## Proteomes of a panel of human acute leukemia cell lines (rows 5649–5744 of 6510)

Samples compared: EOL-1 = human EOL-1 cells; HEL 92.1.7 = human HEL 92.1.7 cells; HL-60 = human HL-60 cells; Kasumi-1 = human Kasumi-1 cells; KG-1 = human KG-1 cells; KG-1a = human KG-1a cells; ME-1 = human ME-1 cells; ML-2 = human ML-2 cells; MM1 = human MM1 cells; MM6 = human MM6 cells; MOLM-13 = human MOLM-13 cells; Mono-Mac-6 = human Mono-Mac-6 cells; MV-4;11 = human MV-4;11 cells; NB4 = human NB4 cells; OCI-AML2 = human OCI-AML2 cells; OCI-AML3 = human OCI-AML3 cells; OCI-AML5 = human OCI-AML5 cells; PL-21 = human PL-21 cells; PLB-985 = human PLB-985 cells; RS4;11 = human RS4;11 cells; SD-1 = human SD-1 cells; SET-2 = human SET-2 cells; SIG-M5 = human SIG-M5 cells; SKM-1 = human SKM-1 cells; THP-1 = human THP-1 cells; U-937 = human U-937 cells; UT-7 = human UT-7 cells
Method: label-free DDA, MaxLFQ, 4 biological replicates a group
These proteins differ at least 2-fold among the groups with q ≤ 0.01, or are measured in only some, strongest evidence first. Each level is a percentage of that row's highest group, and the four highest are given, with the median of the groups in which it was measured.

Symbol	Accession	Description	Levels
TMEM41A	Q96HV5	Transmembrane protein 41A	SET-2 (100), NB4 (69), HEL 92.1.7 (68), Mono-Mac-6 (62), median of 17 (54)
GALNT14	Q96FL9	Polypeptide N-acetylgalactosaminyltransferase 14	HL-60 (100), PLB-985 (74), KG-1a (48), OCI-AML5 (44), median of 8 (42)
NUBPL	Q8TB37	Iron-sulfur cluster transfer protein NUBPL	HL-60 (100), RS4;11 (68), OCI-AML3 (47), SD-1 (43), median of 14 (30)
COX19	Q49B96	Cytochrome c oxidase assembly protein COX19	MM6 (100), PL-21 (99), U-937 (80), SD-1 (67), median of 25 (55)
RPL35	P42766	Large ribosomal subunit protein uL29	PL-21 (100), SIG-M5 (94), Mono-Mac-6 (92), U-937 (91), median of 26 (49)
ANAPC4	Q9UJX5	Anaphase-promoting complex subunit 4	MM6 (100), THP-1 (100), NB4 (85), MM1 (81), median of 27 (69)
RASA2	Q15283	Ras GTPase-activating protein 2	OCI-AML2 (100), MM6 (87), PL-21 (80), SKM-1 (76), median of 22 (55)
GOLGA4	Q13439	Golgin subfamily A member 4	U-937 (100), SET-2 (84), PL-21 (82), MM1 (77), median of 26 (55)
NAA38	Q9BRA0	N-alpha-acetyltransferase 38, NatC auxiliary subunit	U-937 (100), SET-2 (90), MM6 (88), KG-1a (76), median of 25 (58)
ZNF346	Q9UL40	Zinc finger protein 346	PLB-985 (100), SIG-M5 (95), ML-2 (90), RS4;11 (90), median of 25 (67)
SNAPIN	O95295	SNARE-associated protein Snapin	Mono-Mac-6 (100), PL-21 (90), MM6 (90), OCI-AML2 (89), median of 27 (73)
PHF23	Q9BUL5	PHD finger protein 23	OCI-AML3 (100), HEL 92.1.7 (99), OCI-AML5 (89), OCI-AML2 (86), median of 23 (67)
ERF	P50548	ETS domain-containing transcription factor ERF	ME-1 (100), KG-1a (96), KG-1 (83), Kasumi-1 (81), median of 15 (64)
CNOT8	Q9UFF9	CCR4-NOT transcription complex subunit 8	HL-60 (100), ML-2 (91), Mono-Mac-6 (84), KG-1 (84), median of 16 (50)
S100B	P04271	Protein S100-B	KG-1 (100), NB4 (41), U-937 (20), MV-4;11 (20), median of 5 (20)
ZFAND2B	Q8WV99	AN1-type zinc finger protein 2B	KG-1a (100), HEL 92.1.7 (70), RS4;11 (57), KG-1 (55), median of 14 (47)
GDPD1	Q8N9F7	Lysophospholipase D GDPD1	HEL 92.1.7 (100), SET-2 (75), ME-1 (54), UT-7 (45), median of 6 (45)
PTPRF	P10586	Receptor-type tyrosine-protein phosphatase F	THP-1 (100), MM6 (42), OCI-AML3 (42), SKM-1 (40), median of 6 (40)
MPC2	O95563	Mitochondrial pyruvate carrier 2	SKM-1 (100), RS4;11 (68), MM6 (68), EOL-1 (61), median of 18 (47)
LIN7A	O14910	Protein lin-7 homolog A	SD-1 (100), SKM-1 (79), NB4 (65), OCI-AML5 (61), median of 12 (52)
MAP2K6	P52564	Dual specificity mitogen-activated protein kinase kinase 6	RS4;11 (100), MM6 (59), SIG-M5 (53), Mono-Mac-6 (49), median of 8 (47)
CERS6	Q6ZMG9	Ceramide synthase 6	MM6 (100), SKM-1 (96), Mono-Mac-6 (91), ME-1 (91), median of 25 (67)
ITPRIP	Q8IWB1	Inositol 1,4,5-trisphosphate receptor-interacting protein	OCI-AML3 (100), RS4;11 (92), SKM-1 (87), OCI-AML5 (61), median of 22 (46)
DHX34	Q14147	Probable ATP-dependent RNA helicase DHX34	KG-1 (100), EOL-1 (65), SD-1 (64), ME-1 (57), median of 20 (41)
GDE1	Q9NZC3	Glycerophosphodiester phosphodiesterase 1	PL-21 (100), KG-1a (86), HL-60 (73), MOLM-13 (70), median of 25 (44)
TSR2	Q969E8	Pre-rRNA-processing protein TSR2 homolog	THP-1 (100), PLB-985 (76), SD-1 (75), PL-21 (72), median of 19 (35)
CERS5	Q8N5B7	Ceramide synthase 5	HL-60 (100), ML-2 (75), KG-1a (71), MM1 (67), median of 12 (48)
PKNOX1	P55347	Homeobox protein PKNOX1	MM6 (100), EOL-1 (97), RS4;11 (94), U-937 (75), median of 26 (49)
TPK1	Q9H3S4	Thiamine pyrophosphokinase 1	MM1 (100), MOLM-13 (73), Mono-Mac-6 (69), MV-4;11 (61), median of 12 (43)
BCL7A	Q4VC05	B-cell CLL/lymphoma 7 protein family member A	OCI-AML2 (100), PL-21 (89), MV-4;11 (87), MM1 (87), median of 18 (57)
ZCCHC9	Q8N567	Zinc finger CCHC domain-containing protein 9	SIG-M5 (100), OCI-AML3 (84), MOLM-13 (65), MV-4;11 (65), median of 25 (57)
BOLA3	Q53S33	BolA-like protein 3	HL-60 (100), SIG-M5 (86), PLB-985 (78), KG-1a (66), median of 21 (54)
GTF3C6	Q969F1	General transcription factor 3C polypeptide 6	UT-7 (100), HL-60 (98), THP-1 (90), PLB-985 (80), median of 18 (63)
SLMAP	Q14BN4	Sarcolemmal membrane-associated protein	HL-60 (100), Mono-Mac-6 (98), NB4 (96), SKM-1 (90), median of 27 (63)
MB21D2	Q8IYB1	Nucleotidyltransferase MB21D2	SD-1 (100), HEL 92.1.7 (16), KG-1a (12), SET-2 (11)
RCHY1	Q96PM5	RING finger and CHY zinc finger domain-containing protein 1	UT-7 (100), PL-21 (95), Mono-Mac-6 (91), MM6 (84), median of 18 (62)
FBXL18	Q96ME1	F-box/LRR-repeat protein 18	NB4 (100), SD-1 (85), MOLM-13 (76), SKM-1 (75), median of 22 (56)
RBM23	Q86U06	Probable RNA-binding protein 23	THP-1 (100), MM1 (92), MM6 (91), RS4;11 (84), median of 19 (68)
RPP25	Q9BUL9	Ribonuclease P protein subunit p25	U-937 (100), SD-1 (85), PL-21 (76), OCI-AML5 (71), median of 14 (59)
CACNA2D1	P54289	Voltage-dependent calcium channel subunit alpha-2/delta-1	MM1 (100), Mono-Mac-6 (67), KG-1 (53), THP-1 (42), median of 10 (40)
WEE1	P30291	Wee1-like protein kinase	ML-2 (100), SKM-1 (88), HL-60 (84), RS4;11 (75), median of 20 (55)
MMS22L	Q6ZRQ5	Protein MMS22-like	THP-1 (100), HL-60 (88), OCI-AML2 (68), Mono-Mac-6 (66), median of 18 (43)
PALM	O75781	Paralemmin-1	KG-1 (100), Kasumi-1 (95), OCI-AML5 (51), SET-2 (46), median of 11 (41)
TXNIP	Q9H3M7	Thioredoxin-interacting protein	MOLM-13 (100), MV-4;11 (62), NB4 (59), Kasumi-1 (59), median of 13 (51)
LCK	P06239	Tyrosine-protein kinase Lck	SD-1 (100), RS4;11 (72), KG-1 (32)
IGF1R	P08069	Insulin-like growth factor 1 receptor	HEL 92.1.7 (100), UT-7 (70), HL-60 (63), RS4;11 (62), median of 12 (58)
KLHL6	Q8WZ60	Kelch-like protein 6	ME-1 (100), KG-1 (76), SKM-1 (75), SET-2 (75), median of 18 (47)
CEMIP2	Q9UHN6	Cell surface hyaluronidase CEMIP2	UT-7 (100), SET-2 (82), HEL 92.1.7 (49), OCI-AML3 (28), median of 5 (49)
NMNAT3	Q96T66	Nicotinamide/nicotinic acid mononucleotide adenylyltransferase 3	HEL 92.1.7 (100), KG-1a (71), THP-1 (63), KG-1 (62), median of 12 (51)
SEMA7A	O75326	Semaphorin-7A	SD-1 (100), KG-1 (75), HEL 92.1.7 (50), SET-2 (35), median of 6 (35)
ABI2	Q9NYB9	Abl interactor 2	HEL 92.1.7 (100), OCI-AML2 (66), SET-2 (55), NB4 (51), median of 9 (50)
MCRS1	Q96EZ8	Microspherule protein 1	Mono-Mac-6 (100), ML-2 (96), UT-7 (92), PLB-985 (80), median of 26 (58)
ANKRD54	Q6NXT1	Ankyrin repeat domain-containing protein 54	NB4 (100), ML-2 (60), OCI-AML2 (60), Kasumi-1 (59), median of 12 (53)
PRDM2	Q13029	PR domain zinc finger protein 2	HEL 92.1.7 (100), UT-7 (86), THP-1 (82), RS4;11 (73), median of 14 (61)
MMP14	P50281	Matrix metalloproteinase-14	OCI-AML3 (100), MV-4;11 (72), OCI-AML2 (57), NB4 (51), median of 9 (32)
WWP2	O00308	NEDD4-like E3 ubiquitin-protein ligase WWP2	OCI-AML2 (100), MOLM-13 (98), PL-21 (97), EOL-1 (83), median of 19 (63)
PRMT7	Q9NVM4	Protein arginine N-methyltransferase 7	U-937 (100), OCI-AML2 (82), SIG-M5 (75), OCI-AML5 (74), median of 26 (52)
RBM15B	Q8NDT2	Putative RNA-binding protein 15B	RS4;11 (100), KG-1a (87), PL-21 (87), ME-1 (85), median of 27 (68)
RNASEH1	O60930	Ribonuclease H1	U-937 (100), MM1 (98), MM6 (94), SIG-M5 (94), median of 25 (60)
SLC39A6	Q13433	Zinc transporter ZIP6	MM6 (100), ME-1 (89), HL-60 (89), ML-2 (80), median of 24 (51)
TSC22D1	Q15714	TSC22 domain family protein 1	HEL 92.1.7 (100), SET-2 (67), RS4;11 (52), ME-1 (41), median of 8 (41)
JPH1	Q9HDC5	Junctophilin-1	EOL-1 (100), SKM-1 (24)
BTD	P43251	Biotinidase	MOLM-13 (100), HL-60 (94), KG-1a (81), MV-4;11 (74), median of 12 (48)
ERICH1	Q86X53	Glutamate-rich protein 1	ME-1 (100), HL-60 (90), MV-4;11 (82), PLB-985 (79), median of 21 (63)
LENG1	Q96BZ8	Leukocyte receptor cluster member 1	KG-1 (100), OCI-AML2 (97), MV-4;11 (92), UT-7 (89), median of 24 (72)
FAM133B/FAM133A	Q5BKY9	Protein FAM133B	NB4 (100), ME-1 (99), PLB-985 (73), THP-1 (68), median of 14 (59)
INTS5	Q6P9B9	Integrator complex subunit 5	HL-60 (100), ML-2 (93), ME-1 (90), Kasumi-1 (78), median of 27 (62)
NOMO1	Q15155	BOS complex subunit NOMO1	HL-60 (100), Kasumi-1 (82), U-937 (68), KG-1 (68), median of 20 (52)
CLK2	P49760	Dual specificity protein kinase CLK2	SKM-1 (100), UT-7 (87), ML-2 (86), HEL 92.1.7 (82), median of 26 (57)
UVRAG	Q9P2Y5	UV radiation resistance-associated gene protein	MM1 (100), ME-1 (88), MV-4;11 (83), MM6 (71), median of 27 (53)
MYEF2	Q9P2K5	Myelin expression factor 2	HEL 92.1.7 (100), SD-1 (92), SET-2 (90), THP-1 (81), median of 6 (81)
ATRIP	Q8WXE1	ATR-interacting protein	RS4;11 (100), EOL-1 (67), UT-7 (66), U-937 (51), median of 25 (28)
MAP3K7	O43318	Mitogen-activated protein kinase kinase kinase 7	UT-7 (100), HEL 92.1.7 (93), KG-1a (86), EOL-1 (78), median of 27 (54)
MT-ND1	P03886	NADH-ubiquinone oxidoreductase chain 1	HL-60 (100), MV-4;11 (62), OCI-AML3 (60), SIG-M5 (57), median of 20 (36)
MLLT3	P42568	Protein AF-9	HEL 92.1.7 (100), ME-1 (75), KG-1a (66), SD-1 (49), median of 8 (38)
AIF1L	Q9BQI0	Allograft inflammatory factor 1-like	SET-2 (100), Kasumi-1 (83), Mono-Mac-6 (51), HL-60 (48), median of 5 (51)
TCF20	Q9UGU0	Transcription factor 20	RS4;11 (100), PL-21 (99), SET-2 (86), MOLM-13 (78), median of 26 (61)
L3MBTL2	Q969R5	Lethal(3)malignant brain tumor-like protein 2	MM1 (100), THP-1 (53), OCI-AML3 (53), SIG-M5 (53), median of 23 (39)
SAP30	O75446	Histone deacetylase complex subunit SAP30	RS4;11 (100), PL-21 (80), HEL 92.1.7 (75), U-937 (70), median of 27 (50)
ZDHHC13	Q8IUH4	Palmitoyltransferase ZDHHC13	MM6 (100), OCI-AML5 (99), SET-2 (93), EOL-1 (92), median of 24 (60)
CCNL1	Q9UK58	Cyclin-L1	RS4;11 (100), ML-2 (61), ME-1 (56), KG-1a (52), median of 20 (48)
TNRC18	O15417	Trinucleotide repeat-containing gene 18 protein	NB4 (100), ME-1 (57), OCI-AML3 (49), SKM-1 (45), median of 6 (45)
ABCB6	Q9NP58	ATP-binding cassette sub-family B member 6	SET-2 (100), HEL 92.1.7 (81), UT-7 (42), SD-1 (37)
RAB22A	Q9UL26	Ras-related protein Rab-22A	ME-1 (100), MOLM-13 (65), THP-1 (61), EOL-1 (52), median of 12 (46)
PARG	Q86W56	Poly(ADP-ribose) glycohydrolase	SD-1 (100), RS4;11 (99), UT-7 (95), Kasumi-1 (89), median of 27 (64)
RAB43	Q86YS6	Ras-related protein Rab-43	Kasumi-1 (100), Mono-Mac-6 (93), RS4;11 (80), SD-1 (75), median of 21 (59)
CCNL2	Q96S94	Cyclin-L2	HL-60 (100), PL-21 (97), U-937 (93), PLB-985 (93), median of 26 (75)
EPHA7	Q15375	Ephrin type-A receptor 7	THP-1 (100), U-937 (14), EOL-1 (9)
HAUS3	Q68CZ6	HAUS augmin-like complex subunit 3	HL-60 (100), ML-2 (86), UT-7 (74), OCI-AML5 (72), median of 27 (53)
RTN4IP1	Q8WWV3	NAD(P)H oxidoreductase RTN4IP1, mitochondrial	MM1 (100), HEL 92.1.7 (43), ME-1 (41), SKM-1 (38), median of 22 (28)
TNS1	Q9HBL0	Tensin-1	SIG-M5 (100), SKM-1 (38), OCI-AML5 (31), KG-1a (28), median of 11 (26)
AKAP10	O43572	A-kinase anchor protein 10, mitochondrial	OCI-AML3 (100), SET-2 (86), SIG-M5 (72), NB4 (70), median of 14 (60)
PEX1	O43933	Peroxisomal ATPase PEX1	U-937 (100), EOL-1 (53), RS4;11 (52), Kasumi-1 (45), median of 11 (43)
TFEB	P19484	Transcription factor EB	RS4;11 (100), U-937 (89), SKM-1 (73), MM1 (69), median of 13 (53)
MADD	Q8WXG6	MAP kinase-activating death domain protein	MM1 (100), OCI-AML2 (96), MM6 (94), MOLM-13 (82), median of 27 (64)
SPTY2D1	Q68D10	Protein SPT2 homolog	SD-1 (100), SKM-1 (98), OCI-AML3 (95), MOLM-13 (73), median of 26 (58)